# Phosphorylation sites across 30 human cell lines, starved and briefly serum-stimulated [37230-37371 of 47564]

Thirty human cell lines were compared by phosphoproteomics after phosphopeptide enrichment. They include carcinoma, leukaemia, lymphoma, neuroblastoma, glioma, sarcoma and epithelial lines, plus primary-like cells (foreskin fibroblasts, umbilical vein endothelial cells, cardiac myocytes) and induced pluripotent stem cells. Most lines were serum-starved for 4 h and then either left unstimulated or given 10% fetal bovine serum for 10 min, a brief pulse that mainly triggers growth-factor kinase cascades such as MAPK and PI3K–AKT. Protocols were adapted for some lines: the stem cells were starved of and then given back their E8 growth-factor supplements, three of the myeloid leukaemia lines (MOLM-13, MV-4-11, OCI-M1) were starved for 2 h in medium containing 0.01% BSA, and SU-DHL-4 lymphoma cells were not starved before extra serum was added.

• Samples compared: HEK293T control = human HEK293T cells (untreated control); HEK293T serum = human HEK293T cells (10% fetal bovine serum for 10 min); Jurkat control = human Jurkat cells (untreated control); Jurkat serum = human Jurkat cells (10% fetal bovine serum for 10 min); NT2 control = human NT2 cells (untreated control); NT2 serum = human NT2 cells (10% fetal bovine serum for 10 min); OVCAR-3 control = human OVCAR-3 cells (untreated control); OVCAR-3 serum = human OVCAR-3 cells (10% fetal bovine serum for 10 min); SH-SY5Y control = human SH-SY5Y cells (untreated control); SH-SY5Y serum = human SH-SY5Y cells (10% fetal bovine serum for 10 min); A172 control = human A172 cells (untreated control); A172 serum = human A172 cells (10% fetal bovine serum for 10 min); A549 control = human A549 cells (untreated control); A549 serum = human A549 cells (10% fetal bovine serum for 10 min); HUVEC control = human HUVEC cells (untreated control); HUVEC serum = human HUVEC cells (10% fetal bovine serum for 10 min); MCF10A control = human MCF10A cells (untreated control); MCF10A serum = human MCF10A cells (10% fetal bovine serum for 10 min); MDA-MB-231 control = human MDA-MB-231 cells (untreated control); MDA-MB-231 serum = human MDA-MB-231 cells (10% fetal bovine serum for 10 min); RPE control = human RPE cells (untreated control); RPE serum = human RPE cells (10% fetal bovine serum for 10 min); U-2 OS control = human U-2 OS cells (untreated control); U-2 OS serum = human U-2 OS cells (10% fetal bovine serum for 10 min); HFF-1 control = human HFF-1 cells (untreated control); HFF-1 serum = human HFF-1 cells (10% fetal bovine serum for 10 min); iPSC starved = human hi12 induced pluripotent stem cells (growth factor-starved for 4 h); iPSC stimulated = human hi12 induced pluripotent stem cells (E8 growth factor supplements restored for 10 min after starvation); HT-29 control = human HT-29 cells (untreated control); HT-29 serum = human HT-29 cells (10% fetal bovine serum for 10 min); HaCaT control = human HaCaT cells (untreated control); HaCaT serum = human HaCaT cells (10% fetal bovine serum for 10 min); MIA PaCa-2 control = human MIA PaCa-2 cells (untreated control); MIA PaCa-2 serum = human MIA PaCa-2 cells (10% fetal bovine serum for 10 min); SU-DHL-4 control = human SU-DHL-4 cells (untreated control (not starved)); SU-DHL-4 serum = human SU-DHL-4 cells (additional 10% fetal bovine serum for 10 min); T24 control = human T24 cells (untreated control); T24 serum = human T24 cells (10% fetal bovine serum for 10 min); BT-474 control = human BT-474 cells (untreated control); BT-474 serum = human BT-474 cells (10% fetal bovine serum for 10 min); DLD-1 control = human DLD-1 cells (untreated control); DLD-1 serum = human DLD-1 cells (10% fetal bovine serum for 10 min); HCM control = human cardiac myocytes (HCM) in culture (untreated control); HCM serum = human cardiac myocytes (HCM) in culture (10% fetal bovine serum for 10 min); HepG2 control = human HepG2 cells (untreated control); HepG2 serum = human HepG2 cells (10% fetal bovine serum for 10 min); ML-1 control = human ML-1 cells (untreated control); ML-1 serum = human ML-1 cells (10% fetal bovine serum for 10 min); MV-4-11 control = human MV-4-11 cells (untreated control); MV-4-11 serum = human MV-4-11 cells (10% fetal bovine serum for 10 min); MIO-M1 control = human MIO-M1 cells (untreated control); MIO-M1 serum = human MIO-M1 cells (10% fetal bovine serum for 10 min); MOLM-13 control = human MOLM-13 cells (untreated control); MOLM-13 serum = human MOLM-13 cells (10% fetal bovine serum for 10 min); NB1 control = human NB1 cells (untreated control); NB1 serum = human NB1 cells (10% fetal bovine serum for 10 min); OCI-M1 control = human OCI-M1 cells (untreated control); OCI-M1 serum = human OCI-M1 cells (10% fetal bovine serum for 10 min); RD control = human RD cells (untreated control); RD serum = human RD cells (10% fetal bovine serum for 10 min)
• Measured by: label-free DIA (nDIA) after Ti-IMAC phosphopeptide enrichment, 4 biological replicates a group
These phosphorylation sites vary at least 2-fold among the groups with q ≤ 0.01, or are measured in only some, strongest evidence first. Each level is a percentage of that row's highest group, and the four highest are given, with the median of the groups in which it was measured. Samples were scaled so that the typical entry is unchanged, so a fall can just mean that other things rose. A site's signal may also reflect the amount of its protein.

gene_name,residue,accession,protein_name,levels
IMMT,S507,Q16891,MICOS complex subunit MIC60,"MOLM-13 control (100), MOLM-13 serum (78), ML-1 control (10), ML-1 serum (5)"
EXPH5,T338,Q8NEV8,Exophilin-5,"HaCaT serum (100), DLD-1 control (71), DLD-1 serum (63), HaCaT control (49), median of 8 (20)"
IDH1,S6,O75874,Isocitrate dehydrogenase [NADP] cytoplasmic,"HepG2 serum (100), HepG2 control (98), NT2 serum (55), NT2 control (44), median of 14 (16)"
MAP3K4,S1252,Q9Y6R4,Mitogen-activated protein kinase kinase kinase 4,"MCF10A serum (100), MIO-M1 serum (93), MCF10A control (90), MDA-MB-231 control (90), median of 60 (54)"
MAP1S,S766,Q66K74,Microtubule-associated protein 1S,"HT-29 serum (100), HT-29 control (3)"
ANK2,S904,Q01484,Ankyrin-2,"NB1 serum (100), NB1 control (44), RD serum (21), RD control (10)"
CAMSAP1,S1417,Q5T5Y3,Calmodulin-regulated spectrin-associated protein 1,"NB1 serum (100), NB1 control (84), SH-SY5Y control (51), SH-SY5Y serum (1)"
MAP3K9,S547,P80192,Mitogen-activated protein kinase kinase kinase 9,"RPE control (100), Jurkat serum (42), Jurkat control (7), RPE serum (2)"
MTCL1,S1561,Q9Y4B5,Microtubule cross-linking factor 1,"A549 control (100), A549 serum (73), MDA-MB-231 control (67), MDA-MB-231 serum (1)"
DCBLD2,S600,Q96PD2,"Discoidin, CUB and LCCL domain-containing protein 2","HCM serum (100), HCM control (98), A172 control (54), A172 serum (3)"
ANKRD17,S2294,O75179,Ankyrin repeat domain-containing protein 17,"OVCAR-3 serum (100), OVCAR-3 control (42), Jurkat serum (40), OCI-M1 control (31), median of 6 (31)"
C8orf82,S215,Q6P1X6,UPF0598 protein C8orf82,"U-2 OS serum (100), U-2 OS control (75), OCI-M1 control (52), OCI-M1 serum (49), median of 10 (18)"
CHMP4A,S196,Q9BY43,Charged multivesicular body protein 4a,"Jurkat serum (100), Jurkat control (2)"
PTPN14,Y477,Q15678,Tyrosine-protein phosphatase non-receptor type 14,"A172 control (100), RPE control (87), RPE serum (36), A172 serum (29), median of 6 (29)"
PRTFDC1,S117,Q9NRG1,Phosphoribosyltransferase domain-containing protein 1,"NB1 serum (100), NB1 control (66), DLD-1 serum (5), DLD-1 control (4)"
IL13RA1,S415,P78552,Interleukin-13 receptor subunit alpha-1,"MIA PaCa-2 serum (100), MIA PaCa-2 control (69), MDA-MB-231 control (24), MDA-MB-231 serum (1)"
ZBTB5,S378,O15062,Zinc finger and BTB domain-containing protein 5,"NB1 control (100), NB1 serum (96), U-2 OS serum (42), U-2 OS control (36), median of 8 (24)"
FLG,S2468,P20930,Filaggrin,"OVCAR-3 control (100), OVCAR-3 serum (95), HaCaT control (10), HaCaT serum (10)"
WAS,T164,P42768,Actin nucleation-promoting factor WAS,"MOLM-13 control (100), MOLM-13 serum (99), MV-4-11 serum (79), MV-4-11 control (60), median of 8 (34)"
SIPA1L1,T1388,O43166,Signal-induced proliferation-associated 1-like protein 1,"HFF-1 serum (100), MDA-MB-231 control (15), HFF-1 control (2), MDA-MB-231 serum (2)"
CORO2B,S418,Q9UQ03,Coronin-2B,"RPE serum (100), HFF-1 serum (68), RPE control (59), HCM serum (38), median of 6 (38)"
SYNJ1,S830,O43426,Synaptojanin-1,"T24 serum (100), MDA-MB-231 serum (89), MDA-MB-231 control (61), OCI-M1 serum (54), median of 20 (31)"
PCLO,S573,Q9Y6V0,Protein piccolo,"NB1 control (100), NB1 serum (53), ML-1 control (7), ML-1 serum (3)"
SAMHD1,S603,Q9Y3Z3,Deoxynucleoside triphosphate triphosphohydrolase SAMHD1,"MOLM-13 serum (100), MV-4-11 control (100), MV-4-11 serum (88), MOLM-13 control (84), median of 8 (16)"
TPD52,S40,P55327,Tumor protein D52,"BT-474 serum (100), BT-474 control (83), HT-29 control (14), HT-29 serum (13)"
TUBB,S48,P07437,Tubulin beta chain,"MOLM-13 serum (100), MOLM-13 control (83), MIO-M1 control (31), OCI-M1 serum (26), median of 14 (20)"
PHF2,S913,O75151,Lysine-specific demethylase PHF2,"HT-29 control (100), HT-29 serum (2)"
ZBTB21,S179,Q9ULJ3,Zinc finger and BTB domain-containing protein 21,"MOLM-13 control (100), MOLM-13 serum (43), iPSC starved (32), U-2 OS control (27), median of 8 (22)"
GRAMD2B,S296,Q96HH9,GRAM domain-containing protein 2B,"T24 serum (100), T24 control (26), OVCAR-3 control (24), OVCAR-3 serum (20), median of 10 (12)"
LSG1,T623,Q9H089,Large subunit GTPase 1 homolog,"OVCAR-3 control (100), OVCAR-3 serum (2)"
AFF4,S120,Q9UHB7,AF4/FMR2 family member 4,"U-2 OS serum (100), ML-1 serum (70), U-2 OS control (63), HCM control (39), median of 14 (24)"
RAPGEF1,S226,Q13905,Rap guanine nucleotide exchange factor 1,"OCI-M1 control (100), MCF10A control (65), MCF10A serum (33), NT2 serum (26), median of 14 (7)"
VAV1,S756,P15498,Proto-oncogene vav,"MOLM-13 serum (100), MOLM-13 control (95), SU-DHL-4 control (86), SU-DHL-4 serum (78), median of 10 (53)"
MBD3,Y36,O95983,Methyl-CpG-binding domain protein 3,"MIO-M1 control (100), A172 serum (70), MIO-M1 serum (26), HepG2 control (21), median of 10 (12)"
KIF26B,Y214,Q2KJY2,Kinesin-like protein KIF26B,"NB1 serum (100), NB1 control (54), SH-SY5Y control (15), SH-SY5Y serum (2)"
SLC12A5,S963,Q9H2X9,Solute carrier family 12 member 5,"A172 serum (100), A172 control (48), ML-1 control (19), HepG2 serum (9), median of 6 (9)"
ZNF367,S83,Q7RTV3,Zinc finger protein 367,"T24 control (100), U-2 OS serum (66), NB1 control (64), MDA-MB-231 serum (62), median of 8 (58)"
ALDH16A1,S584,Q8IZ83,Aldehyde dehydrogenase family 16 member A1,"MOLM-13 control (100), MOLM-13 serum (87), OCI-M1 control (43), OCI-M1 serum (23), median of 8 (11)"
KDM1A,S611,O60341,Lysine-specific histone demethylase 1A,"MOLM-13 control (100), MOLM-13 serum (45), OCI-M1 serum (9), OCI-M1 control (2)"
LRRC8A,S586,Q8IWT6,Volume-regulated anion channel subunit LRRC8A,"RD control (100), HCM control (65), RD serum (39), HCM serum (33), median of 10 (16)"
SLC46A1,S250,Q96NT5,Proton-coupled folate transporter,"HepG2 serum (100), HepG2 control (67), MCF10A control (6), MCF10A serum (6)"
RAI14,T472,Q9P0K7,Ankycorbin,"ML-1 serum (100), OVCAR-3 control (97), iPSC stimulated (91), OVCAR-3 serum (85), median of 10 (35)"
KIF26A,S1662,Q9ULI4,Kinesin-like protein KIF26A,"NB1 control (100), NB1 serum (50), SH-SY5Y control (27), SH-SY5Y serum (20), median of 6 (20)"
GSDMD,S45,P57764,Gasdermin-D,"MDA-MB-231 serum (100), MDA-MB-231 control (67), HFF-1 serum (40), HFF-1 control (37), median of 10 (28)"
HK2,S166,P52789,Hexokinase-2,"MV-4-11 serum (100), Jurkat serum (79), MOLM-13 control (51), MV-4-11 control (44), median of 8 (38)"
PRICKLE1,S586,Q96MT3,Prickle-like protein 1,"NT2 serum (100), iPSC stimulated (95), iPSC starved (66), NT2 control (34), median of 8 (18)"
ATXN1L,S366,P0C7T5,Ataxin-1-like,"RPE control (100), SH-SY5Y serum (73), SH-SY5Y control (27), BT-474 serum (25), median of 8 (15)"
PALS1,T253,Q8N3R9,Protein PALS1,"DLD-1 serum (100), DLD-1 control (95), OVCAR-3 serum (67), OVCAR-3 control (47), median of 12 (31)"
RAI1,S1121,Q7Z5J4,Retinoic acid-induced protein 1,"SU-DHL-4 control (100), SU-DHL-4 serum (97), HUVEC serum (50), HUVEC control (3)"
APC,S1392,P25054,Adenomatous polyposis coli protein,"RD control (100), RD serum (90), MV-4-11 serum (54), DLD-1 control (42), median of 6 (42)"
GRAMD1A,S586,Q96CP6,Protein Aster-A,"OVCAR-3 serum (100), HCM serum (99), HepG2 control (68), OVCAR-3 control (67), median of 20 (22)"
MAST1,S1198,Q9Y2H9,Microtubule-associated serine/threonine-protein kinase 1,"NB1 serum (100), NB1 control (51), SH-SY5Y control (23), SH-SY5Y serum (6)"
ILF3,S477,Q12906,Interleukin enhancer-binding factor 3,"Jurkat serum (100), Jurkat control (80), T24 serum (69), HUVEC control (23), median of 10 (13)"
WIPI2,Y305,Q9Y4P8,WD repeat domain phosphoinositide-interacting protein 2,"MIO-M1 serum (100), MIO-M1 control (20), MOLM-13 control (14), BT-474 serum (11), median of 8 (9)"
AHNAK2,S1033,Q8IVF2,Protein AHNAK2,"MCF10A serum (100), MCF10A control (2)"
EPN2,S192,O95208,Epsin-2,"MDA-MB-231 control (100), MDA-MB-231 serum (74), NB1 control (35), NB1 serum (33), median of 6 (33)"
MICAL3,S1674,Q7RTP6,[F-actin]-monooxygenase MICAL3,"BT-474 control (100), BT-474 serum (95), HaCaT control (69), HaCaT serum (3)"
CEP290,S2013,O15078,Centrosomal protein of 290 kDa,"SU-DHL-4 serum (100), MDA-MB-231 serum (93), SU-DHL-4 control (39), MDA-MB-231 control (3)"
TSSC4,S86,Q9Y5U2,U5 small nuclear ribonucleoprotein TSSC4,"MIO-M1 serum (100), RD serum (79), RD control (68), MIO-M1 control (54), median of 8 (34)"
DENND4A,S1256,Q7Z401,C-myc promoter-binding protein,"U-2 OS control (100), HT-29 control (80), A172 control (61), ML-1 serum (46), median of 22 (16)"
RGS14,S67,O43566,Regulator of G-protein signaling 14,"MV-4-11 control (100), MV-4-11 serum (99), MOLM-13 serum (8), MOLM-13 control (7)"
GTSE1,S186,Q9NYZ3,G2 and S phase-expressed protein 1,"HUVEC control (100), HUVEC serum (78), T24 control (71), OCI-M1 control (53), median of 6 (53)"
HDAC4,S611,P56524,Histone deacetylase 4,"HCM control (100), HCM serum (75), HT-29 control (18), HT-29 serum (8), median of 6 (8)"
UBR7,S257,Q8N806,Putative E3 ubiquitin-protein ligase UBR7,"SU-DHL-4 serum (100), SU-DHL-4 control (70), RD serum (30), RD control (23), median of 6 (23)"
DAB2IP,T698,Q5VWQ8,Disabled homolog 2-interacting protein,"A549 serum (100), A549 control (3)"
KMT2B,T948,Q9UMN6,Histone-lysine N-methyltransferase 2B,"iPSC stimulated (100), OCI-M1 control (89), iPSC starved (66), OCI-M1 serum (54), median of 6 (54)"
SYBU,S555,Q9NX95,Syntabulin,"MCF10A serum (100), BT-474 serum (86), MCF10A control (76), ML-1 serum (76), median of 22 (48)"
RAD54L2,S168,Q9Y4B4,Helicase ARIP4,"iPSC starved (100), iPSC stimulated (93), HT-29 serum (5), HT-29 control (3)"
RHOT2,S196,Q8IXI1,Mitochondrial Rho GTPase 2,"OCI-M1 control (100), OCI-M1 serum (81), MOLM-13 serum (38), MOLM-13 control (29), median of 6 (29)"
GARRE1,T330,O15063,Granule associated Rac and RHOG effector protein 1,"MIO-M1 control (100), MIO-M1 serum (58), SU-DHL-4 control (33), SU-DHL-4 serum (22), median of 12 (12)"
FAM161A,S135,Q3B820,Protein FAM161A,"iPSC stimulated (100), DLD-1 control (94), A549 control (79), iPSC starved (77), median of 6 (77)"
ESF1,T187 and/or S190 and/or T192,Q9H501,ESF1 homolog,"MOLM-13 control (100), MOLM-13 serum (91), HCM serum (28), HCM control (14)"
ZNF106,S1249,Q9H2Y7,Zinc finger protein 106,"iPSC stimulated (100), iPSC starved (72), MOLM-13 serum (47), MOLM-13 control (44), median of 10 (21)"
PAK1,Y429,Q13153,Serine/threonine-protein kinase PAK 1,"OVCAR-3 serum (100), HFF-1 serum (73), A549 control (57), HaCaT serum (54), median of 22 (18)"
GPD2,S619,P43304,"Glycerol-3-phosphate dehydrogenase, mitochondrial","MIO-M1 control (100), MIO-M1 serum (81), NB1 control (8), NB1 serum (6)"
TRIM5,S86,Q9C035,Tripartite motif-containing protein 5,"T24 control (100), MIA PaCa-2 control (79), HaCaT serum (72), HaCaT control (53), median of 34 (14)"
NLGN4Y,S745,Q8NFZ3,"Neuroligin-4, Y-linked","iPSC stimulated (100), iPSC starved (59), NT2 serum (56), NT2 control (4)"
MYLK,S391,Q15746,"Myosin light chain kinase, smooth muscle","HFF-1 control (100), HFF-1 serum (21), HCM control (21), HCM serum (5)"
NBEA,S1046,Q8NFP9,Neurobeachin,"NB1 control (100), NB1 serum (96), iPSC starved (24), iPSC stimulated (4)"
SAMSN1,S329,Q9NSI8,SAM domain-containing protein SAMSN-1,"Jurkat serum (100), Jurkat control (2)"
ADGRB3,S1411,O60242,Adhesion G protein-coupled receptor B3,"NB1 control (100), NB1 serum (80), SH-SY5Y control (65), SH-SY5Y serum (65), median of 6 (65)"
CACNG7,S251,P62955,Voltage-dependent calcium channel gamma-7 subunit,"HCM serum (100), SH-SY5Y control (52), HCM control (33), SH-SY5Y serum (31), median of 8 (28)"
GAPVD1,S769,Q14C86,GTPase-activating protein and VPS9 domain-containing protein 1,"A172 serum (100), MIA PaCa-2 serum (67), MDA-MB-231 serum (40), A172 control (38), median of 10 (28)"
PCGF6,S345,Q9BYE7,Polycomb group RING finger protein 6,"Jurkat serum (100), Jurkat control (83), U-2 OS control (77), MOLM-13 serum (77), median of 20 (50)"
SF1,T338,Q15637,Splicing factor 1,"MOLM-13 control (100), MOLM-13 serum (81), MV-4-11 serum (73), MCF10A serum (64), median of 6 (64)"
MINDY2,S558,Q8NBR6,Ubiquitin carboxyl-terminal hydrolase MINDY-2,"HFF-1 serum (100), HFF-1 control (87), OVCAR-3 serum (22), iPSC stimulated (22), median of 6 (22)"
IRAG1,S689,Q9Y6F6,"Inositol 1,4,5-triphosphate receptor associated 1","HFF-1 control (100), HFF-1 serum (68), HCM control (19), HCM serum (14)"
MAP4K4,T846,O95819,Mitogen-activated protein kinase kinase kinase kinase 4,"SU-DHL-4 control (100), MIA PaCa-2 serum (69), HaCaT serum (53), SU-DHL-4 serum (50), median of 14 (26)"
TSR1,S95,Q2NL82,Pre-rRNA-processing protein TSR1 homolog,"MOLM-13 control (100), MOLM-13 serum (72), OCI-M1 serum (68), OCI-M1 control (66), median of 6 (66)"
PLEKHO1,S306,Q53GL0,Pleckstrin homology domain-containing family O member 1,"NB1 serum (100), NB1 control (76), RD control (26), RD serum (24), median of 6 (24)"
RPS3,T220,P23396,Small ribosomal subunit protein uS3,"Jurkat control (100), Jurkat serum (93), OCI-M1 control (51), HepG2 control (48), median of 10 (19)"
USP1,S727,O94782,Ubiquitin carboxyl-terminal hydrolase 1,"OCI-M1 serum (100), OCI-M1 control (95), Jurkat control (88), NT2 serum (83), median of 14 (47)"
PAK1,S174,Q13153,Serine/threonine-protein kinase PAK 1,"OVCAR-3 serum (100), OVCAR-3 control (42), iPSC stimulated (34), iPSC starved (2)"
TOM1,S11,O60784,Target of Myb1 membrane trafficking protein,"U-2 OS control (100), U-2 OS serum (87), ML-1 serum (82), ML-1 control (65), median of 12 (28)"
ZBTB18,S191,Q99592,Zinc finger and BTB domain-containing protein 18,"RD serum (100), MIO-M1 serum (86), MIO-M1 control (9), RD control (2)"
FARP1,S286,Q9Y4F1,"FERM, ARHGEF and pleckstrin domain-containing protein 1","HepG2 control (100), HepG2 serum (85), A172 serum (64), A172 control (58), median of 10 (23)"
SCRIB,S1445,Q14160,Protein scribble homolog,"MOLM-13 serum (100), Jurkat control (90), OVCAR-3 serum (83), Jurkat serum (79), median of 28 (31)"
EDC4,S820,Q6P2E9,Enhancer of mRNA-decapping protein 4,"U-2 OS control (100), U-2 OS serum (2)"
S100A16,T53,Q96FQ6,Protein S100-A16,"MCF10A control (100), MCF10A serum (76), BT-474 control (22), BT-474 serum (20), median of 6 (20)"
UBAP2L,S470,Q14157,Ubiquitin-associated protein 2-like,"OVCAR-3 serum (100), OVCAR-3 control (81), HEK293T control (52), HUVEC serum (43), median of 12 (34)"
SALL4,S346,Q9UJQ4,Sal-like protein 4,"iPSC stimulated (100), iPSC starved (89), NT2 serum (20), NT2 control (9)"
SLTM,S789,Q9NWH9,SAFB-like transcription modulator,"HepG2 serum (100), MV-4-11 serum (89), MV-4-11 control (75), MOLM-13 control (53), median of 22 (30)"
SLK,T461,Q9H2G2,STE20-like serine/threonine-protein kinase,"U-2 OS serum (100), RPE control (78), HUVEC control (64), HFF-1 serum (38), median of 18 (14)"
ATG4A,S203,Q8WYN0,Cysteine protease ATG4A,"HUVEC control (100), HUVEC serum (35), T24 control (15), MCF10A serum (5), median of 6 (5)"
MAST3,S47,O60307,Microtubule-associated serine/threonine-protein kinase 3,"SU-DHL-4 control (100), SU-DHL-4 serum (75), MV-4-11 serum (35), Jurkat serum (20), median of 12 (15)"
DST,S2469,Q03001,Dystonin,"HCM serum (100), HFF-1 serum (83), HCM control (33), RPE control (25), median of 10 (8)"
CEP350,T2114,Q5VT06,Centrosome-associated protein 350,"NB1 serum (100), NB1 control (76), MIO-M1 serum (26), RPE serum (17), median of 10 (8)"
NOP14,S146,P78316,Nucleolar protein 14,"Jurkat serum (100), iPSC stimulated (85), U-2 OS serum (74), HUVEC control (46), median of 8 (28)"
MYO1C,S410,O00159,Unconventional myosin-Ic,"A172 serum (100), MIO-M1 control (94), A172 control (91), HCM control (79), median of 10 (53)"
GSTP1,T68,P09211,Glutathione S-transferase P,"MOLM-13 serum (100), MOLM-13 control (86), SU-DHL-4 control (43), MV-4-11 serum (38), median of 10 (24)"
ZNF512,S539,Q96ME7,Zinc finger protein 512,"NB1 control (100), NB1 serum (7)"
SIPA1L2,S1494,Q9P2F8,Signal-induced proliferation-associated 1-like protein 2,"HEK293T control (100), HEK293T serum (2)"
S100A2,S45,P29034,Protein S100-A2,"MCF10A control (100), MCF10A serum (74), HaCaT serum (10), HaCaT control (5)"
UBXN1,S87,Q04323,UBX domain-containing protein 1,"U-2 OS serum (100), U-2 OS control (71), A549 serum (48), SH-SY5Y serum (40), median of 34 (21)"
ANK2,S907,Q01484,Ankyrin-2,"NB1 serum (100), NB1 control (46), RD serum (21), RD control (10)"
ADGRG7,T751,Q96K78,Adhesion G-protein coupled receptor G7,"BT-474 serum (100), Jurkat control (95), BT-474 control (94), MIA PaCa-2 serum (89), median of 22 (35)"
AKR1C1,Y24,Q04828,Aldo-keto reductase family 1 member C1,"MIA PaCa-2 control (100), MIA PaCa-2 serum (83), A549 control (26), A549 serum (2)"
SNX14,S188,Q9Y5W7,Sorting nexin-14,"MCF10A serum (100), MCF10A control (63), OCI-M1 control (50), A172 serum (19), median of 8 (7)"
MAP7D3,S385,Q8IWC1,MAP7 domain-containing protein 3,"MDA-MB-231 serum (100), MDA-MB-231 control (61), iPSC stimulated (24), iPSC starved (2)"
JPH2,S508,Q9BR39,Junctophilin-2,"MCF10A serum (100), T24 serum (31), MIO-M1 serum (26), MIO-M1 control (16), median of 6 (16)"
SF1,T8,Q15637,Splicing factor 1,"MIO-M1 control (100), HaCaT serum (99), iPSC starved (81), HT-29 serum (73), median of 40 (46)"
LRIG1,S1021,Q96JA1,Leucine-rich repeats and immunoglobulin-like domains protein 1,"RPE control (100), HFF-1 control (77), MIO-M1 control (57), iPSC starved (49), median of 12 (20)"
PTPRCAP,S85,Q14761,Protein tyrosine phosphatase receptor type C-associated protein,"Jurkat control (100), Jurkat serum (53), SU-DHL-4 control (6), SU-DHL-4 serum (2)"
LMOD1,S524,P29536,Leiomodin-1,"HCM control (100), HFF-1 control (96), RPE control (82), HEK293T control (42), median of 8 (18)"
CNDP2,S439,Q96KP4,Cytosolic non-specific dipeptidase,"iPSC starved (100), RD control (35), MDA-MB-231 control (35), RD serum (32), median of 18 (13)"
SIN3A,S940,Q96ST3,Paired amphipathic helix protein Sin3a,"SU-DHL-4 control (100), NT2 control (97), HEK293T control (95), SH-SY5Y control (92), median of 60 (61)"
CAPNS1,S70,P04632,Calpain small subunit 1,"HCM control (100), HCM serum (53), HFF-1 serum (13), HFF-1 control (13)"
POF1B,T100,Q8WVV4,Protein POF1B,"Jurkat control (100), Jurkat serum (90), SH-SY5Y control (21), SH-SY5Y serum (21), median of 6 (21)"
PTPN14,S461,Q15678,Tyrosine-protein phosphatase non-receptor type 14,"HUVEC serum (100), NT2 control (77), HUVEC control (66), NT2 serum (59), median of 16 (45)"
ALDH18A1,S294,P54886,Delta-1-pyrroline-5-carboxylate synthase,"HEK293T serum (100), HEK293T control (66), MIA PaCa-2 serum (44), MIA PaCa-2 control (43), median of 8 (25)"
ARID1A,S1516,O14497,AT-rich interactive domain-containing protein 1A,"SH-SY5Y control (100), SH-SY5Y serum (60), OVCAR-3 serum (23), iPSC starved (21), median of 12 (14)"
C12orf57,T111,Q99622,Protein C10,"HUVEC serum (100), HUVEC control (63), ML-1 control (40), ML-1 serum (35), median of 6 (35)"
LLGL1,S414,Q15334,Lethal(2) giant larvae protein homolog 1,"HepG2 control (100), HepG2 serum (1)"
SND1,Y113,Q7KZF4,Staphylococcal nuclease domain-containing protein 1,"MV-4-11 serum (100), MV-4-11 control (79), SU-DHL-4 control (67), MOLM-13 serum (65), median of 8 (50)"
RBM10,S687,P98175,RNA-binding protein 10,"MIO-M1 serum (100), MDA-MB-231 serum (83), MIA PaCa-2 serum (45), MIA PaCa-2 control (29), median of 8 (21)"
TICRR,S1484,Q7Z2Z1,Treslin,"NT2 serum (100), HEK293T serum (94), HEK293T control (70), OCI-M1 control (50), median of 6 (50)"
PSMD1,S290,Q99460,26S proteasome non-ATPase regulatory subunit 1,"iPSC stimulated (100), U-2 OS serum (84), iPSC starved (83), U-2 OS control (80), median of 16 (52)"
ZBTB5,S309,O15062,Zinc finger and BTB domain-containing protein 5,"RD serum (100), RD control (2)"
TRANK1,S596,O15050,TPR and ankyrin repeat-containing protein 1,"SU-DHL-4 control (100), SU-DHL-4 serum (65), OCI-M1 control (11), OCI-M1 serum (10)"
UBQLN4,S568,Q9NRR5,Ubiquilin-4,"NB1 serum (100), NB1 control (96), SH-SY5Y serum (16), SH-SY5Y control (7)"
DUSP16,S642,Q9BY84,Dual specificity protein phosphatase 16,"BT-474 control (100), BT-474 serum (70), NT2 serum (61), DLD-1 control (51), median of 10 (22)"
XIRP1,S529,Q702N8,Xin actin-binding repeat-containing protein 1,"RD serum (100), RD control (81), MIO-M1 serum (24), MIO-M1 control (9)"